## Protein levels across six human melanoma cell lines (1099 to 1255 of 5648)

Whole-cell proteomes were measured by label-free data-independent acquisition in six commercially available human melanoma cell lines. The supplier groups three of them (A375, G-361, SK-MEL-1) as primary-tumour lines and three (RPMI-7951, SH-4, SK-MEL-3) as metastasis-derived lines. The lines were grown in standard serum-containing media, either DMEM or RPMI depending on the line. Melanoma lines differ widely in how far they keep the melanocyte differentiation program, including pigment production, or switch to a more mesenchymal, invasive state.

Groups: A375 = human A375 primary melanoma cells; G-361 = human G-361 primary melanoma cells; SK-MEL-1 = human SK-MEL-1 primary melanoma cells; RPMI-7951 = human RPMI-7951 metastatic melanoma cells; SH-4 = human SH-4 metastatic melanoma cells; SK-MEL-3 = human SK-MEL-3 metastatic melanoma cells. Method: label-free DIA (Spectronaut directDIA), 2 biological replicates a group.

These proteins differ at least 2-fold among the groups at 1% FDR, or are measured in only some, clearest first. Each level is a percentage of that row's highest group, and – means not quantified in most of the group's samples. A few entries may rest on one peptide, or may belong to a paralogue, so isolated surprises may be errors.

• FNIP2 [Q9P278]	A375 = 27, G-361 = 54, SK-MEL-1 = 85, RPMI-7951 = 7, SH-4 = 100, SK-MEL-3 = 58
• RAB3IP [Q96QF0]	A375 = 18, G-361 = 9, SK-MEL-1 = 100, RPMI-7951 = –, SH-4 = 19, SK-MEL-3 = 9
• ATP6V1G1 [O75348]	A375 = 16, G-361 = 56, SK-MEL-1 = 54, RPMI-7951 = 23, SH-4 = 52, SK-MEL-3 = 100
• CYB561 [P49447]	A375 = 44, G-361 = 8, SK-MEL-1 = 45, RPMI-7951 = 55, SH-4 = 27, SK-MEL-3 = 100
• RNF14 [Q9UBS8]	A375 = 35, G-361 = 37, SK-MEL-1 = 100, RPMI-7951 = 18, SH-4 = 69, SK-MEL-3 = 51
• DUSP23 [Q9BVJ7]	A375 = 40, G-361 = 84, SK-MEL-1 = 27, RPMI-7951 = 20, SH-4 = 100, SK-MEL-3 = 40
• NUF2 [Q9BZD4]	A375 = 7, G-361 = 44, SK-MEL-1 = 74, RPMI-7951 = 100, SH-4 = 73, SK-MEL-3 = 27
• BCL7C [Q8WUZ0]	A375 = 91, G-361 = 36, SK-MEL-1 = 46, RPMI-7951 = 100, SH-4 = 34, SK-MEL-3 = 17
• TGFB1 [P01137]	A375 = 31, G-361 = 4, SK-MEL-1 = 37, RPMI-7951 = 100, SH-4 = 67, SK-MEL-3 = 30
• NUDT12 [Q9BQG2]	A375 = 74, G-361 = 64, SK-MEL-1 = 84, RPMI-7951 = 26, SH-4 = 100, SK-MEL-3 = 16
• NHSL3 [Q9P206]	A375 = 16, G-361 = 51, SK-MEL-1 = 56, RPMI-7951 = 100, SH-4 = 50, SK-MEL-3 = 18
• ETV4 [P43268]	A375 = 93, G-361 = 31, SK-MEL-1 = 100, RPMI-7951 = 19, SH-4 = 42, SK-MEL-3 = 12
• ERC1 [Q8IUD2]	A375 = 39, G-361 = 35, SK-MEL-1 = 100, RPMI-7951 = 38, SH-4 = 29, SK-MEL-3 = 16
• CTNNB1 [P35222]	A375 = 25, G-361 = 32, SK-MEL-1 = 100, RPMI-7951 = 30, SH-4 = 39, SK-MEL-3 = 19
• RETSAT [Q6NUM9]	A375 = 9, G-361 = 100, SK-MEL-1 = 52, RPMI-7951 = 21, SH-4 = 35, SK-MEL-3 = 52
• KRT8 [P05787]	A375 = 100, G-361 = –, SK-MEL-1 = 7, RPMI-7951 = 59, SH-4 = –, SK-MEL-3 = –
• AP3S2 [P59780]	A375 = 31, G-361 = 100, SK-MEL-1 = 58, RPMI-7951 = 18, SH-4 = 79, SK-MEL-3 = 72
• RPL22L1 [Q6P5R6]	A375 = 79, G-361 = 11, SK-MEL-1 = 4, RPMI-7951 = 45, SH-4 = 100, SK-MEL-3 = 3
• IRAK4 [Q9NWZ3]	A375 = 64, G-361 = 100, SK-MEL-1 = 18, RPMI-7951 = 32, SH-4 = 41, SK-MEL-3 = 88
• CYCS [P99999]	A375 = 20, G-361 = 28, SK-MEL-1 = 21, RPMI-7951 = 35, SH-4 = 18, SK-MEL-3 = 100
• GBP2 [P32456]	A375 = 100, G-361 = 4, SK-MEL-1 = 31, RPMI-7951 = 31, SH-4 = 17, SK-MEL-3 = 18
• GJB1 [P08034]	A375 = 4, G-361 = 21, SK-MEL-1 = 85, RPMI-7951 = 7, SH-4 = 100, SK-MEL-3 = 9
• HPS1 [Q92902]	A375 = 11, G-361 = 55, SK-MEL-1 = 100, RPMI-7951 = 38, SH-4 = 47, SK-MEL-3 = 83
• STARD10 [Q9Y365]	A375 = 23, G-361 = 100, SK-MEL-1 = 87, RPMI-7951 = 11, SH-4 = 44, SK-MEL-3 = 40
• FLNC [Q14315]	A375 = 43, G-361 = 56, SK-MEL-1 = 14, RPMI-7951 = 95, SH-4 = 8, SK-MEL-3 = 100
• ESRRA [P11474]	A375 = 83, G-361 = 49, SK-MEL-1 = 100, RPMI-7951 = 18, SH-4 = 91, SK-MEL-3 = 56
• DYNC1LI2 [O43237]	A375 = 20, G-361 = 82, SK-MEL-1 = 27, RPMI-7951 = 54, SH-4 = 64, SK-MEL-3 = 100
• HJURP [Q8NCD3]	A375 = 14, G-361 = 27, SK-MEL-1 = 48, RPMI-7951 = 46, SH-4 = 100, SK-MEL-3 = 52
• ABCB4 [P21439]	A375 = 28, G-361 = 4, SK-MEL-1 = 19, RPMI-7951 = –, SH-4 = –, SK-MEL-3 = 100
• GBE1 [Q04446]	A375 = 53, G-361 = 28, SK-MEL-1 = 100, RPMI-7951 = 83, SH-4 = 19, SK-MEL-3 = 29
• TWIST2 [Q8WVJ9]	A375 = –, G-361 = –, SK-MEL-1 = –, RPMI-7951 = 100, SH-4 = –, SK-MEL-3 = 2
• CNPY4 [Q8N129]	A375 = 81, G-361 = 92, SK-MEL-1 = 18, RPMI-7951 = 79, SH-4 = 52, SK-MEL-3 = 100
• IDH3B [O43837]	A375 = 20, G-361 = 29, SK-MEL-1 = 22, RPMI-7951 = 21, SH-4 = 27, SK-MEL-3 = 100
• TFEB [P19484]	A375 = 50, G-361 = 22, SK-MEL-1 = 38, RPMI-7951 = 100, SH-4 = 38, SK-MEL-3 = 9
• CIB1 [Q99828]	A375 = 18, G-361 = 48, SK-MEL-1 = 100, RPMI-7951 = 17, SH-4 = 66, SK-MEL-3 = 55
• C17orf75 [Q9HAS0]	A375 = 78, G-361 = 31, SK-MEL-1 = 100, RPMI-7951 = 45, SH-4 = 58, SK-MEL-3 = 17
• NAT8L [Q8N9F0]	A375 = 11, G-361 = 8, SK-MEL-1 = 100, RPMI-7951 = –, SH-4 = 19, SK-MEL-3 = 11
• AKR1A1 [P14550]	A375 = 61, G-361 = 73, SK-MEL-1 = 100, RPMI-7951 = 35, SH-4 = 48, SK-MEL-3 = 20
• BHLHE41 [Q9C0J9]	A375 = 12, G-361 = 100, SK-MEL-1 = 52, RPMI-7951 = 7, SH-4 = 9, SK-MEL-3 = 9
• GSTK1 [Q9Y2Q3]	A375 = 26, G-361 = 48, SK-MEL-1 = 19, RPMI-7951 = 23, SH-4 = 47, SK-MEL-3 = 100
• RILPL1 [Q5EBL4]	A375 = 53, G-361 = 40, SK-MEL-1 = 100, RPMI-7951 = 31, SH-4 = 17, SK-MEL-3 = 31
• B4GALT6 [Q9UBX8]	A375 = 9, G-361 = 27, SK-MEL-1 = 100, RPMI-7951 = 13, SH-4 = 24, SK-MEL-3 = 73
• SH3PXD2A [Q5TCZ1]	A375 = 100, G-361 = 12, SK-MEL-1 = 12, RPMI-7951 = 48, SH-4 = 11, SK-MEL-3 = 12
• GLB1 [P16278]	A375 = 39, G-361 = 72, SK-MEL-1 = 18, RPMI-7951 = 100, SH-4 = 51, SK-MEL-3 = 82
• PRSS33 [Q8NF86]	A375 = 79, G-361 = –, SK-MEL-1 = –, RPMI-7951 = –, SH-4 = 100, SK-MEL-3 = 8
• SGCD [Q92629]	A375 = 4, G-361 = 22, SK-MEL-1 = 26, RPMI-7951 = 48, SH-4 = 35, SK-MEL-3 = 100
• SLCO4A1 [Q96BD0]	A375 = 61, G-361 = 11, SK-MEL-1 = 44, RPMI-7951 = 100, SH-4 = 23, SK-MEL-3 = 39
• TMEM43 [Q9BTV4]	A375 = 28, G-361 = 47, SK-MEL-1 = 10, RPMI-7951 = 100, SH-4 = 19, SK-MEL-3 = 48
• FUT11 [Q495W5]	A375 = 35, G-361 = 13, SK-MEL-1 = 22, RPMI-7951 = 100, SH-4 = 53, SK-MEL-3 = 21
• BICC1 [Q9H694]	A375 = 87, G-361 = 75, SK-MEL-1 = 35, RPMI-7951 = 100, SH-4 = 53, SK-MEL-3 = 6
• HEG1 [Q9ULI3]	A375 = 29, G-361 = 34, SK-MEL-1 = 8, RPMI-7951 = 100, SH-4 = 95, SK-MEL-3 = 41
• SLC46A3 [Q7Z3Q1]	A375 = –, G-361 = 6, SK-MEL-1 = 100, RPMI-7951 = 30, SH-4 = –, SK-MEL-3 = 41
• SORBS1 [Q9BX66]	A375 = 22, G-361 = 100, SK-MEL-1 = 97, RPMI-7951 = 18, SH-4 = 55, SK-MEL-3 = 51
• MXRA7 [P84157]	A375 = 12, G-361 = 69, SK-MEL-1 = 34, RPMI-7951 = 77, SH-4 = 36, SK-MEL-3 = 100
• NTPCR [Q9BSD7]	A375 = 72, G-361 = 50, SK-MEL-1 = 71, RPMI-7951 = 21, SH-4 = 100, SK-MEL-3 = 59
• GNE [Q9Y223]	A375 = 100, G-361 = 17, SK-MEL-1 = 20, RPMI-7951 = 17, SH-4 = 37, SK-MEL-3 = 22
• SLC6A6 [P31641]	A375 = 55, G-361 = 58, SK-MEL-1 = 26, RPMI-7951 = 100, SH-4 = 12, SK-MEL-3 = 41
• C1GALT1 [Q9NS00]	A375 = 16, G-361 = 50, SK-MEL-1 = 31, RPMI-7951 = 67, SH-4 = 33, SK-MEL-3 = 100
• DGKQ [P52824]	A375 = 53, G-361 = 38, SK-MEL-1 = 100, RPMI-7951 = 14, SH-4 = 71, SK-MEL-3 = 24
• NAA80 [Q93015]	A375 = 100, G-361 = 68, SK-MEL-1 = 5, RPMI-7951 = 35, SH-4 = 31, SK-MEL-3 = 39
• SVIL [O95425]	A375 = 100, G-361 = 22, SK-MEL-1 = 54, RPMI-7951 = 93, SH-4 = 57, SK-MEL-3 = 30
• PTPRM [P28827]	A375 = 12, G-361 = 100, SK-MEL-1 = 14, RPMI-7951 = 71, SH-4 = 44, SK-MEL-3 = 51
• ENAH [Q8N8S7]	A375 = 65, G-361 = 13, SK-MEL-1 = 40, RPMI-7951 = 28, SH-4 = 100, SK-MEL-3 = 35
• APLP1 [P51693]	A375 = –, G-361 = 12, SK-MEL-1 = –, RPMI-7951 = 6, SH-4 = 4, SK-MEL-3 = 100
• METAP2 [P50579]	A375 = 100, G-361 = 24, SK-MEL-1 = 18, RPMI-7951 = 55, SH-4 = 28, SK-MEL-3 = 68
• NANS [Q9NR45]	A375 = 32, G-361 = 100, SK-MEL-1 = 19, RPMI-7951 = 32, SH-4 = 33, SK-MEL-3 = 25
• PLAA [Q9Y263]	A375 = 100, G-361 = 26, SK-MEL-1 = 24, RPMI-7951 = 34, SH-4 = 39, SK-MEL-3 = 19
• UBE2C [O00762]	A375 = 16, G-361 = 37, SK-MEL-1 = 100, RPMI-7951 = 42, SH-4 = 91, SK-MEL-3 = 95
• ARHGEF37 [A1IGU5]	A375 = 100, G-361 = 4, SK-MEL-1 = –, RPMI-7951 = –, SH-4 = –, SK-MEL-3 = –
• AKAP12 [Q02952]	A375 = 60, G-361 = 23, SK-MEL-1 = 100, RPMI-7951 = 16, SH-4 = 49, SK-MEL-3 = 27
• FNDC3B [Q53EP0]	A375 = 16, G-361 = 44, SK-MEL-1 = 11, RPMI-7951 = 100, SH-4 = 44, SK-MEL-3 = 37
• FDX1 [P10109]	A375 = 18, G-361 = 60, SK-MEL-1 = 83, RPMI-7951 = 35, SH-4 = 100, SK-MEL-3 = 96
• APOBEC3B [Q9UH17]	A375 = 20, G-361 = 18, SK-MEL-1 = 30, RPMI-7951 = 46, SH-4 = 100, SK-MEL-3 = 40
• PEBP1 [P30086]	A375 = 39, G-361 = 95, SK-MEL-1 = 100, RPMI-7951 = 22, SH-4 = 41, SK-MEL-3 = 54
• SLC37A3 [Q8NCC5]	A375 = 27, G-361 = 33, SK-MEL-1 = 35, RPMI-7951 = 13, SH-4 = 17, SK-MEL-3 = 100
• ATPSCKMT [Q6P4H8]	A375 = –, G-361 = –, SK-MEL-1 = 100, RPMI-7951 = 4, SH-4 = 63, SK-MEL-3 = –
• PPT2 [Q9UMR5]	A375 = 34, G-361 = 31, SK-MEL-1 = 20, RPMI-7951 = 45, SH-4 = 63, SK-MEL-3 = 100
• ATP6V1F [Q16864]	A375 = 20, G-361 = 59, SK-MEL-1 = 64, RPMI-7951 = 29, SH-4 = 53, SK-MEL-3 = 100
• PRKAR2A [P13861]	A375 = 100, G-361 = 96, SK-MEL-1 = 66, RPMI-7951 = 81, SH-4 = 19, SK-MEL-3 = 63
• AAMDC [Q9H7C9]	A375 = 20, G-361 = 41, SK-MEL-1 = 37, RPMI-7951 = 36, SH-4 = 27, SK-MEL-3 = 100
• HMOX1 [P09601]	A375 = 82, G-361 = 100, SK-MEL-1 = 50, RPMI-7951 = 62, SH-4 = 10, SK-MEL-3 = 42
• CAVIN1 [Q6NZI2]	A375 = 13, G-361 = 13, SK-MEL-1 = 8, RPMI-7951 = 100, SH-4 = 8, SK-MEL-3 = 10
• CHST14 [Q8NCH0]	A375 = 36, G-361 = 55, SK-MEL-1 = 18, RPMI-7951 = 100, SH-4 = 43, SK-MEL-3 = 51
• GLCCI1 [Q86VQ1]	A375 = 26, G-361 = 69, SK-MEL-1 = 100, RPMI-7951 = 15, SH-4 = 26, SK-MEL-3 = 41
• SDC3 [O75056]	A375 = 38, G-361 = 97, SK-MEL-1 = 50, RPMI-7951 = 14, SH-4 = 100, SK-MEL-3 = 50
• RAD51AP1 [Q96B01]	A375 = 6, G-361 = 11, SK-MEL-1 = 100, RPMI-7951 = 11, SH-4 = 9, SK-MEL-3 = 13
• MTHFSD [Q2M296]	A375 = 100, G-361 = 58, SK-MEL-1 = 67, RPMI-7951 = 66, SH-4 = 40, SK-MEL-3 = 14
• MEF2A [Q02078]	A375 = 13, G-361 = 26, SK-MEL-1 = 100, RPMI-7951 = 39, SH-4 = 42, SK-MEL-3 = 19
• IRF2BPL [Q9H1B7]	A375 = 100, G-361 = 29, SK-MEL-1 = 33, RPMI-7951 = 69, SH-4 = 36, SK-MEL-3 = 21
• SNX7 [Q9UNH6]	A375 = 56, G-361 = 18, SK-MEL-1 = 60, RPMI-7951 = 100, SH-4 = 36, SK-MEL-3 = 57
• SRR [Q9GZT4]	A375 = 40, G-361 = 15, SK-MEL-1 = 87, RPMI-7951 = 100, SH-4 = 86, SK-MEL-3 = 55
• AMOT [Q4VCS5]	A375 = 72, G-361 = 15, SK-MEL-1 = 31, RPMI-7951 = 31, SH-4 = 100, SK-MEL-3 = 12
• NOTCH3 [Q9UM47]	A375 = –, G-361 = 100, SK-MEL-1 = –, RPMI-7951 = 31, SH-4 = –, SK-MEL-3 = 3
• TWF1 [Q12792]	A375 = 47, G-361 = 89, SK-MEL-1 = 20, RPMI-7951 = 60, SH-4 = 42, SK-MEL-3 = 100
• ALKBH6 [Q3KRA9]	A375 = 15, G-361 = 54, SK-MEL-1 = 63, RPMI-7951 = 22, SH-4 = 100, SK-MEL-3 = 48
• PIPOX [Q9P0Z9]	A375 = 14, G-361 = 9, SK-MEL-1 = –, RPMI-7951 = 100, SH-4 = –, SK-MEL-3 = 3
• SLC2A10 [O95528]	A375 = 10, G-361 = 67, SK-MEL-1 = 15, RPMI-7951 = 100, SH-4 = 20, SK-MEL-3 = 44
• TMEM132A [Q24JP5]	A375 = 9, G-361 = 20, SK-MEL-1 = 4, RPMI-7951 = 28, SH-4 = 19, SK-MEL-3 = 100
• COPRS [Q9NQ92]	A375 = 17, G-361 = 52, SK-MEL-1 = 100, RPMI-7951 = 20, SH-4 = 63, SK-MEL-3 = 74
• PBXIP1 [Q96AQ6]	A375 = 16, G-361 = 100, SK-MEL-1 = 14, RPMI-7951 = 22, SH-4 = 74, SK-MEL-3 = 96
• FZD7 [O75084]	A375 = 16, G-361 = 25, SK-MEL-1 = 88, RPMI-7951 = 82, SH-4 = 100, SK-MEL-3 = 9
• TFAP2B [Q92481]	A375 = 100, G-361 = 61, SK-MEL-1 = 41, RPMI-7951 = 34, SH-4 = 16, SK-MEL-3 = 42
• LRRC8B [Q6P9F7]	A375 = –, G-361 = 36, SK-MEL-1 = 100, RPMI-7951 = –, SH-4 = 6, SK-MEL-3 = 18
• TPCN1 [Q9ULQ1]	A375 = 18, G-361 = 46, SK-MEL-1 = 6, RPMI-7951 = 100, SH-4 = 10, SK-MEL-3 = 30
• FMNL2 [Q96PY5]	A375 = 77, G-361 = 56, SK-MEL-1 = 41, RPMI-7951 = 100, SH-4 = 80, SK-MEL-3 = 20
• ADK [P55263]	A375 = 60, G-361 = 27, SK-MEL-1 = 20, RPMI-7951 = 100, SH-4 = 31, SK-MEL-3 = 19
• PLBD2 [Q8NHP8]	A375 = 20, G-361 = 48, SK-MEL-1 = 31, RPMI-7951 = 52, SH-4 = 50, SK-MEL-3 = 100
• AKAP17A [Q02040]	A375 = 22, G-361 = 68, SK-MEL-1 = 30, RPMI-7951 = 100, SH-4 = 35, SK-MEL-3 = 64
• PERM1 [Q5SV97]	A375 = –, G-361 = –, SK-MEL-1 = 100, RPMI-7951 = –, SH-4 = 7, SK-MEL-3 = 9
• NRGN [Q92686]	A375 = 39, G-361 = 13, SK-MEL-1 = 34, RPMI-7951 = 23, SH-4 = 100, SK-MEL-3 = 23
• SORBS3 [O60504]	A375 = 54, G-361 = 29, SK-MEL-1 = 100, RPMI-7951 = 79, SH-4 = 15, SK-MEL-3 = 45
• SEC14L2 [O76054]	A375 = 82, G-361 = 19, SK-MEL-1 = 100, RPMI-7951 = 33, SH-4 = 12, SK-MEL-3 = 67
• APBB2 [Q92870]	A375 = 33, G-361 = 56, SK-MEL-1 = 100, RPMI-7951 = 46, SH-4 = 16, SK-MEL-3 = 10
• SNTB1 [Q13884]	A375 = 45, G-361 = 16, SK-MEL-1 = 100, RPMI-7951 = 89, SH-4 = 22, SK-MEL-3 = 22
• PLS1 [Q14651]	A375 = 66, G-361 = 48, SK-MEL-1 = 53, RPMI-7951 = 10, SH-4 = 62, SK-MEL-3 = 100
• CNTN4 [Q8IWV2]	A375 = 5, G-361 = 13, SK-MEL-1 = 100, RPMI-7951 = 6, SH-4 = 16, SK-MEL-3 = 13
• PECR [Q9BY49]	A375 = 8, G-361 = 100, SK-MEL-1 = 27, RPMI-7951 = 17, SH-4 = 62, SK-MEL-3 = 61
• PTPN3 [P26045]	A375 = 49, G-361 = 96, SK-MEL-1 = 87, RPMI-7951 = 13, SH-4 = 100, SK-MEL-3 = 35
• NIPSNAP1 [Q9BPW8]	A375 = 59, G-361 = 100, SK-MEL-1 = 20, RPMI-7951 = 56, SH-4 = 32, SK-MEL-3 = 38
• DAAM2 [Q86T65]	A375 = 15, G-361 = 44, SK-MEL-1 = 46, RPMI-7951 = 34, SH-4 = 100, SK-MEL-3 = 36
• WNK4 [Q96J92]	A375 = 37, G-361 = 33, SK-MEL-1 = 100, RPMI-7951 = 3, SH-4 = 6, SK-MEL-3 = 13
• CBX2 [Q14781]	A375 = 100, G-361 = 14, SK-MEL-1 = 17, RPMI-7951 = 96, SH-4 = 18, SK-MEL-3 = 19
• TRPS1 [Q9UHF7]	A375 = 100, G-361 = 50, SK-MEL-1 = 47, RPMI-7951 = 63, SH-4 = 15, SK-MEL-3 = 10
• POLR3GL [Q9BT43]	A375 = 98, G-361 = 53, SK-MEL-1 = –, RPMI-7951 = 100, SH-4 = 11, SK-MEL-3 = 28
• FIG4 [Q92562]	A375 = 62, G-361 = 100, SK-MEL-1 = 81, RPMI-7951 = 44, SH-4 = 43, SK-MEL-3 = 16
• GSTO1 [P78417]	A375 = 39, G-361 = 94, SK-MEL-1 = 100, RPMI-7951 = 23, SH-4 = 63, SK-MEL-3 = 90
• MICB [Q29980]	A375 = 87, G-361 = 100, SK-MEL-1 = 16, RPMI-7951 = –, SH-4 = 27, SK-MEL-3 = 3
• NFIC [P08651]	A375 = 35, G-361 = 44, SK-MEL-1 = 35, RPMI-7951 = 100, SH-4 = 23, SK-MEL-3 = 22
• EMILIN1 [Q9Y6C2]	A375 = 61, G-361 = 66, SK-MEL-1 = 55, RPMI-7951 = 86, SH-4 = 100, SK-MEL-3 = 7
• GALNT12 [Q8IXK2]	A375 = 81, G-361 = 50, SK-MEL-1 = 7, RPMI-7951 = 100, SH-4 = 20, SK-MEL-3 = 68
• FST [P19883]	A375 = 89, G-361 = –, SK-MEL-1 = –, RPMI-7951 = 5, SH-4 = –, SK-MEL-3 = 100
• STX2 [P32856]	A375 = 11, G-361 = 23, SK-MEL-1 = 100, RPMI-7951 = 28, SH-4 = 20, SK-MEL-3 = 29
• RPUSD4 [Q96CM3]	A375 = 11, G-361 = 60, SK-MEL-1 = 63, RPMI-7951 = 21, SH-4 = 72, SK-MEL-3 = 100
• MCM6 [Q14566]	A375 = 35, G-361 = 23, SK-MEL-1 = 100, RPMI-7951 = 82, SH-4 = 89, SK-MEL-3 = 49
• PLP2 [Q04941]	A375 = 21, G-361 = 17, SK-MEL-1 = 27, RPMI-7951 = 100, SH-4 = 19, SK-MEL-3 = 29
• BCL2L1 [Q07817]	A375 = 18, G-361 = 45, SK-MEL-1 = 100, RPMI-7951 = 43, SH-4 = 27, SK-MEL-3 = 42
• NAT14 [Q8WUY8]	A375 = 46, G-361 = 13, SK-MEL-1 = 28, RPMI-7951 = 100, SH-4 = 37, SK-MEL-3 = 42
• TUBA4A [P68366]	A375 = –, G-361 = 100, SK-MEL-1 = 11, RPMI-7951 = 52, SH-4 = 4, SK-MEL-3 = –
• CNDP2 [Q96KP4]	A375 = 14, G-361 = 100, SK-MEL-1 = 40, RPMI-7951 = 17, SH-4 = 36, SK-MEL-3 = 71
• IRF2BP1 [Q8IU81]	A375 = 100, G-361 = 20, SK-MEL-1 = 30, RPMI-7951 = 57, SH-4 = 31, SK-MEL-3 = 26
• SOX13 [Q9UN79]	A375 = 60, G-361 = 100, SK-MEL-1 = 100, RPMI-7951 = 14, SH-4 = 94, SK-MEL-3 = 70
• IFI27L2 [Q9H2X8]	A375 = 19, G-361 = 52, SK-MEL-1 = 45, RPMI-7951 = 51, SH-4 = 63, SK-MEL-3 = 100
• SNX9 [Q9Y5X1]	A375 = 22, G-361 = 50, SK-MEL-1 = 100, RPMI-7951 = 30, SH-4 = 30, SK-MEL-3 = 30
• ETS1 [P14921]	A375 = 15, G-361 = 28, SK-MEL-1 = 19, RPMI-7951 = 24, SH-4 = 19, SK-MEL-3 = 100
• MINDY2 [Q8NBR6]	A375 = 15, G-361 = 100, SK-MEL-1 = 91, RPMI-7951 = 28, SH-4 = 65, SK-MEL-3 = 21
• ASPA [P45381]	A375 = –, G-361 = 7, SK-MEL-1 = –, RPMI-7951 = 10, SH-4 = –, SK-MEL-3 = 100
• ACAD8 [Q9UKU7]	A375 = 19, G-361 = 32, SK-MEL-1 = 26, RPMI-7951 = 33, SH-4 = 22, SK-MEL-3 = 100
• GRAMD4 [Q6IC98]	A375 = 9, G-361 = 83, SK-MEL-1 = 28, RPMI-7951 = 13, SH-4 = 15, SK-MEL-3 = 100
• GORASP2 [Q9H8Y8]	A375 = 22, G-361 = 96, SK-MEL-1 = 70, RPMI-7951 = 78, SH-4 = 75, SK-MEL-3 = 100
• CDKN2A [Q8N726]	A375 = –, G-361 = 25, SK-MEL-1 = 15, RPMI-7951 = 100, SH-4 = 22, SK-MEL-3 = 10
• HOXB13 [Q92826]	A375 = 16, G-361 = –, SK-MEL-1 = –, RPMI-7951 = 8, SH-4 = 48, SK-MEL-3 = 100
• PHIP [Q8WWQ0]	A375 = 64, G-361 = 41, SK-MEL-1 = 46, RPMI-7951 = 100, SH-4 = 40, SK-MEL-3 = 17
• STK39 [Q9UEW8]	A375 = 18, G-361 = 46, SK-MEL-1 = 100, RPMI-7951 = 54, SH-4 = 61, SK-MEL-3 = 63
• SDC2 [P34741]	A375 = 100, G-361 = 65, SK-MEL-1 = 15, RPMI-7951 = 67, SH-4 = 18, SK-MEL-3 = 57
• TBC1D1 [Q86TI0]	A375 = 37, G-361 = 16, SK-MEL-1 = 100, RPMI-7951 = 32, SH-4 = 45, SK-MEL-3 = 34
• SPC24 [Q8NBT2]	A375 = 19, G-361 = 40, SK-MEL-1 = 85, RPMI-7951 = 67, SH-4 = 100, SK-MEL-3 = 25
• PFKFB2 [O60825]	A375 = 34, G-361 = 37, SK-MEL-1 = 44, RPMI-7951 = 19, SH-4 = 100, SK-MEL-3 = 39